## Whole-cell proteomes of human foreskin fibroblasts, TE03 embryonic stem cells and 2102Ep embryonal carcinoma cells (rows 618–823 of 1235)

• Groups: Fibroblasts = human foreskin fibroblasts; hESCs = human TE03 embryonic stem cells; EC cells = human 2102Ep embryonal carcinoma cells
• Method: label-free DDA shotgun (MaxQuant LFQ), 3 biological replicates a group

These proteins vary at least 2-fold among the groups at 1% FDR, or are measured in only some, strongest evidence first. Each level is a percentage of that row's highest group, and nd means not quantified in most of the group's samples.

TIMM44: Fibroblasts = 34, hESCs = 40, EC cells = 100; UGP2: Fibroblasts = 38, hESCs = 100, EC cells = 38; ZNF207: Fibroblasts = 25, hESCs = 71, EC cells = 100; ARPC3: Fibroblasts = 100, hESCs = 38, EC cells = 44; ARPC5: Fibroblasts = 100, hESCs = 29, EC cells = 44; C1QBP: Fibroblasts = 33, hESCs = 31, EC cells = 100; S100A13: Fibroblasts = 100, hESCs = 32, EC cells = 42; LRPPRC: Fibroblasts = 39, hESCs = 71, EC cells = 100; SEC23A: Fibroblasts = 100, hESCs = 34, EC cells = 47; HNRNPA1: Fibroblasts = 39, hESCs = 97, EC cells = 100; CDC73: Fibroblasts = 29, hESCs = 100, EC cells = 59; TRIOBP: Fibroblasts = 100, hESCs = 31, EC cells = 34; LAMTOR3: Fibroblasts = 100, hESCs = 32, EC cells = 49; DCTN2: Fibroblasts = 100, hESCs = 40, EC cells = 30; FUS: Fibroblasts = 39, hESCs = 97, EC cells = 100; ANXA7: Fibroblasts = 100, hESCs = 38, EC cells = 36; RAB35: Fibroblasts = 100, hESCs = 34, EC cells = 52; USP39: Fibroblasts = 31, hESCs = 80, EC cells = 100; RMND1: Fibroblasts = nd, hESCs = 26, EC cells = 100; SNU13: Fibroblasts = 39, hESCs = 88, EC cells = 100; PXN: Fibroblasts = 100, hESCs = 23, EC cells = 47; MTHFD1: Fibroblasts = 35, hESCs = 100, EC cells = 55; GSTP1: Fibroblasts = 40, hESCs = 100, EC cells = 88; ACTN4: Fibroblasts = 100, hESCs = 42, EC cells = 52; MRPL9: Fibroblasts = 100, hESCs = 52, EC cells = 30; ACTR1A: Fibroblasts = 100, hESCs = 41, EC cells = 41.
TMED7: Fibroblasts = 100, hESCs = 35, EC cells = 33; SSRP1: Fibroblasts = 38, hESCs = 100, EC cells = 71; RAC1/RAC2: Fibroblasts = 100, hESCs = 49, EC cells = 39; KAT7: Fibroblasts = 100, hESCs = 42, EC cells = 27; ADSS2: Fibroblasts = 35, hESCs = 100, EC cells = 56; COMMD9: Fibroblasts = 100, hESCs = 32, EC cells = 41; CAP1: Fibroblasts = 100, hESCs = 40, EC cells = 64; SEPTIN2: Fibroblasts = 100, hESCs = 41, EC cells = 43; PYGB: Fibroblasts = 100, hESCs = 40, EC cells = 98; COMMD2: Fibroblasts = 100, hESCs = nd, EC cells = 23; TTC1: Fibroblasts = 26, hESCs = 93, EC cells = 100; SNRPB2: Fibroblasts = 32, hESCs = 100, EC cells = 80; AHCYL1: Fibroblasts = 36, hESCs = 63, EC cells = 100; SRRM1: Fibroblasts = 39, hESCs = 100, EC cells = 87; NLN: Fibroblasts = 40, hESCs = 100, EC cells = 38; HAGH: Fibroblasts = 42, hESCs = 25, EC cells = 100; SOAT1: Fibroblasts = 100, hESCs = nd, EC cells = 25; TIMP1: Fibroblasts = 100, hESCs = nd, EC cells = 34; GNB2: Fibroblasts = 100, hESCs = 40, EC cells = 37; ACP1: Fibroblasts = 33, hESCs = 100, EC cells = 81; IDE: Fibroblasts = 26, hESCs = 100, EC cells = 77; WDR1: Fibroblasts = 100, hESCs = 41, EC cells = 48; PSMG1: Fibroblasts = 27, hESCs = 100, EC cells = 59; SEPTIN7: Fibroblasts = 100, hESCs = 40, EC cells = 47; TUBB2B: Fibroblasts = 41, hESCs = 94, EC cells = 100; ALYREF: Fibroblasts = 38, hESCs = 100, EC cells = 72.
PRKACB: Fibroblasts = 100, hESCs = nd, EC cells = 25; PLCB3: Fibroblasts = 62, hESCs = 100, EC cells = 30; ANP32A: Fibroblasts = 41, hESCs = 100, EC cells = 39; GNAQ: Fibroblasts = 100, hESCs = 42, EC cells = 25; DHX15: Fibroblasts = 43, hESCs = 100, EC cells = 90; DDX46: Fibroblasts = 32, hESCs = 84, EC cells = 100; TWF2: Fibroblasts = 100, hESCs = 39, EC cells = 58; DCTN1: Fibroblasts = 100, hESCs = 38, EC cells = 45; PABPN1: Fibroblasts = 33, hESCs = 100, EC cells = 71; SH3BGRL: Fibroblasts = 100, hESCs = 45, EC cells = 31; GNAI2: Fibroblasts = 100, hESCs = 53, EC cells = 39; ACSL4: Fibroblasts = 100, hESCs = 39, EC cells = 64; COL6A2: Fibroblasts = 100, hESCs = nd, EC cells = 30; RER1: Fibroblasts = 100, hESCs = 27, EC cells = 65; RAP1A: Fibroblasts = 100, hESCs = 33, EC cells = 34; FUBP3: Fibroblasts = 34, hESCs = 100, EC cells = 74; STX7: Fibroblasts = 100, hESCs = 53, EC cells = 28; DYNC1H1: Fibroblasts = 100, hESCs = 55, EC cells = 42; OSBPL8: Fibroblasts = 100, hESCs = 31, EC cells = 99; ACTR2: Fibroblasts = 100, hESCs = 39, EC cells = 43; THUMPD1: Fibroblasts = 32, hESCs = 100, EC cells = 98; CAPZA2: Fibroblasts = 100, hESCs = 73, EC cells = 40; HDHD2: Fibroblasts = nd, hESCs = 100, EC cells = 27; TMED10: Fibroblasts = 100, hESCs = 35, EC cells = 53; SUGT1: Fibroblasts = 48, hESCs = 100, EC cells = 32; TOM1: Fibroblasts = 100, hESCs = 28, EC cells = 68.
FDFT1: Fibroblasts = 57, hESCs = 100, EC cells = 30; EEF1A2: Fibroblasts = nd, hESCs = 100, EC cells = 31; PPAT: Fibroblasts = nd, hESCs = 100, EC cells = 36; DSTN: Fibroblasts = 100, hESCs = 38, EC cells = 51; CTNNBL1: Fibroblasts = 34, hESCs = 78, EC cells = 100; PTBP1: Fibroblasts = 44, hESCs = 100, EC cells = 96; BUB3: Fibroblasts = 41, hESCs = 100, EC cells = 88; DDX50: Fibroblasts = 33, hESCs = 100, EC cells = 39; MEAK7: Fibroblasts = 100, hESCs = 32, EC cells = 39; FBXO2: Fibroblasts = nd, hESCs = 100, EC cells = 32; COMMD10: Fibroblasts = 100, hESCs = 36, EC cells = 31; TPM3: Fibroblasts = 100, hESCs = 32, EC cells = 39; SAE1: Fibroblasts = 41, hESCs = 100, EC cells = 87; TRAP1: Fibroblasts = 41, hESCs = 76, EC cells = 100; UBLCP1: Fibroblasts = 35, hESCs = 74, EC cells = 100; DLAT: Fibroblasts = 96, hESCs = 100, EC cells = 39; GOLT1B: Fibroblasts = 79, hESCs = 31, EC cells = 100; HSP90AA1: Fibroblasts = 44, hESCs = 92, EC cells = 100; SCYL1: Fibroblasts = 100, hESCs = nd, EC cells = 28; PSPC1: Fibroblasts = 39, hESCs = 100, EC cells = 81; DCTN3: Fibroblasts = 100, hESCs = 37, EC cells = nd; TIA1: Fibroblasts = 37, hESCs = 91, EC cells = 100; HSPA1B/HSPA1A: Fibroblasts = 100, hESCs = 39, EC cells = 47; ACO1: Fibroblasts = 100, hESCs = 46, EC cells = 39; BASP1: Fibroblasts = 100, hESCs = 46, EC cells = 38; MFSD10: Fibroblasts = 100, hESCs = 47, EC cells = 31.
ARHGDIA: Fibroblasts = 100, hESCs = 45, EC cells = 42; NACA: Fibroblasts = 40, hESCs = 88, EC cells = 100; WDR3: Fibroblasts = 27, hESCs = 100, EC cells = 64; ITPR3: Fibroblasts = 100, hESCs = 27, EC cells = nd; GART: Fibroblasts = 41, hESCs = 92, EC cells = 100; HNRNPM: Fibroblasts = 38, hESCs = 100, EC cells = 75; CTSL: Fibroblasts = 100, hESCs = nd, EC cells = 33; DDX39B: Fibroblasts = 46, hESCs = 92, EC cells = 100; SNX6: Fibroblasts = 100, hESCs = 37, EC cells = 45; NAA25: Fibroblasts = 34, hESCs = 91, EC cells = 100; PBXIP1: Fibroblasts = 100, hESCs = nd, EC cells = 31; PLBD2: Fibroblasts = 100, hESCs = 30, EC cells = 45; ARSL: Fibroblasts = nd, hESCs = 29, EC cells = 100; MYO5A: Fibroblasts = 35, hESCs = 32, EC cells = 100; DYNC1I2: Fibroblasts = 100, hESCs = 49, EC cells = 37; FIS1: Fibroblasts = 100, hESCs = 51, EC cells = 31; RAB9A: Fibroblasts = 100, hESCs = 35, EC cells = 55; PNP: Fibroblasts = 31, hESCs = 73, EC cells = 100; STRN: Fibroblasts = 40, hESCs = 100, EC cells = 37; CUL1: Fibroblasts = 32, hESCs = 100, EC cells = 75; AP2B1: Fibroblasts = 100, hESCs = 53, EC cells = 43; VPS26C: Fibroblasts = 100, hESCs = 33, EC cells = 43; H1-0: Fibroblasts = 54, hESCs = 100, EC cells = 37; DHCR24: Fibroblasts = 100, hESCs = 37, EC cells = 52; PHB1: Fibroblasts = 43, hESCs = 53, EC cells = 100; PCYT1A: Fibroblasts = 100, hESCs = 34, EC cells = 56.
EXOC3: Fibroblasts = 100, hESCs = 29, EC cells = nd; TMED5: Fibroblasts = 100, hESCs = 34, EC cells = 56; GLRX: Fibroblasts = 100, hESCs = nd, EC cells = 43; NCBP1: Fibroblasts = 29, hESCs = 100, EC cells = 94; NECAP2: Fibroblasts = 100, hESCs = 37, EC cells = 71; POLR2B: Fibroblasts = 33, hESCs = 88, EC cells = 100; S100A16: Fibroblasts = 100, hESCs = nd, EC cells = 35; TRIM25: Fibroblasts = 100, hESCs = 43, EC cells = 43; XRCC6: Fibroblasts = 46, hESCs = 100, EC cells = 73; RAB2A: Fibroblasts = 100, hESCs = 54, EC cells = 42; ARF4: Fibroblasts = 100, hESCs = 38, EC cells = 74; TRIP10: Fibroblasts = 63, hESCs = 33, EC cells = 100; UGGT1: Fibroblasts = 100, hESCs = 52, EC cells = 41; NONO: Fibroblasts = 46, hESCs = 88, EC cells = 100; THOC6: Fibroblasts = 32, hESCs = 73, EC cells = 100; NOP58: Fibroblasts = 44, hESCs = 93, EC cells = 100; ECHS1: Fibroblasts = 100, hESCs = 51, EC cells = 44; TRIP6: Fibroblasts = 100, hESCs = 74, EC cells = 35; SLK: Fibroblasts = 100, hESCs = 31, EC cells = nd; MYL6: Fibroblasts = 100, hESCs = 48, EC cells = 42; HGS: Fibroblasts = 100, hESCs = 39, EC cells = 53; FUBP1: Fibroblasts = 38, hESCs = 100, EC cells = 58; SF3A1: Fibroblasts = 46, hESCs = 100, EC cells = 95; BSG: Fibroblasts = 45, hESCs = 95, EC cells = 100; PSME2: Fibroblasts = 100, hESCs = 75, EC cells = 36; VPS29: Fibroblasts = 100, hESCs = 40, EC cells = 41.
DDAH1: Fibroblasts = 100, hESCs = 78, EC cells = 33; CSTF2: Fibroblasts = 42, hESCs = 100, EC cells = 75; PYGL: Fibroblasts = 98, hESCs = 100, EC cells = 41; ME1: Fibroblasts = 100, hESCs = nd, EC cells = 30; ADAR: Fibroblasts = 44, hESCs = 100, EC cells = 76; NUP155: Fibroblasts = 40, hESCs = 100, EC cells = 68; CDK5RAP3: Fibroblasts = 100, hESCs = 30, EC cells = 32; CPNE3: Fibroblasts = 100, hESCs = 42, EC cells = 49; CSNK2B: Fibroblasts = 35, hESCs = 78, EC cells = 100; OAT: Fibroblasts = 37, hESCs = 63, EC cells = 100; EPN1: Fibroblasts = 100, hESCs = 54, EC cells = 35; CACYBP: Fibroblasts = 38, hESCs = 80, EC cells = 100; AKT1: Fibroblasts = 100, hESCs = nd, EC cells = 32; RAB7A: Fibroblasts = 100, hESCs = 44, EC cells = 48; M6PR: Fibroblasts = nd, hESCs = 35, EC cells = 100; IPO5: Fibroblasts = 97, hESCs = 100, EC cells = 44; HNRNPH1: Fibroblasts = 44, hESCs = 100, EC cells = 92; SPCS1: Fibroblasts = 100, hESCs = 58, EC cells = 34; AP3S1: Fibroblasts = 100, hESCs = 54, EC cells = 40; CTSZ: Fibroblasts = 100, hESCs = nd, EC cells = 35; DHX9: Fibroblasts = 49, hESCs = 93, EC cells = 100; GNL3: Fibroblasts = 41, hESCs = 100, EC cells = 98; PPWD1: Fibroblasts = 33, hESCs = 100, EC cells = 84; DYNLT1: Fibroblasts = 77, hESCs = 100, EC cells = 36; PAFAH1B1: Fibroblasts = 100, hESCs = 39, EC cells = 70; FKBP11: Fibroblasts = 100, hESCs = nd, EC cells = 34.
FBL: Fibroblasts = 44, hESCs = 85, EC cells = 100; GRB2: Fibroblasts = 41, hESCs = 100, EC cells = 63; KHSRP: Fibroblasts = 46, hESCs = 91, EC cells = 100; TUBG1/TUBG2: Fibroblasts = 60, hESCs = 100, EC cells = 37; CHP1: Fibroblasts = 100, hESCs = 31, EC cells = 49; USP11: Fibroblasts = nd, hESCs = 100, EC cells = 48; TARS1: Fibroblasts = 42, hESCs = 100, EC cells = 73; NDRG1: Fibroblasts = 100, hESCs = nd, EC cells = 28; WBP11: Fibroblasts = nd, hESCs = 40, EC cells = 100; LRRC47: Fibroblasts = 46, hESCs = 100, EC cells = 97; GPNMB: Fibroblasts = 100, hESCs = nd, EC cells = 29; KPNA3: Fibroblasts = 100, hESCs = 88, EC cells = 41; IMPDH2: Fibroblasts = 45, hESCs = 96, EC cells = 100; GGH: Fibroblasts = 31, hESCs = 45, EC cells = 100; SKIC2: Fibroblasts = 84, hESCs = 100, EC cells = 33; RNPEP: Fibroblasts = 100, hESCs = nd, EC cells = 41; SF3B1: Fibroblasts = 47, hESCs = 100, EC cells = 91; SRSF6: Fibroblasts = 47, hESCs = 96, EC cells = 100; COPG2: Fibroblasts = 48, hESCs = 100, EC cells = 39; HSD17B4: Fibroblasts = 82, hESCs = 100, EC cells = 40; DPP4: Fibroblasts = 100, hESCs = nd, EC cells = 30; GPD2: Fibroblasts = 100, hESCs = 50, EC cells = 40; VSNL1: Fibroblasts = nd, hESCs = 35, EC cells = 100; HACD3: Fibroblasts = 66, hESCs = 100, EC cells = 44.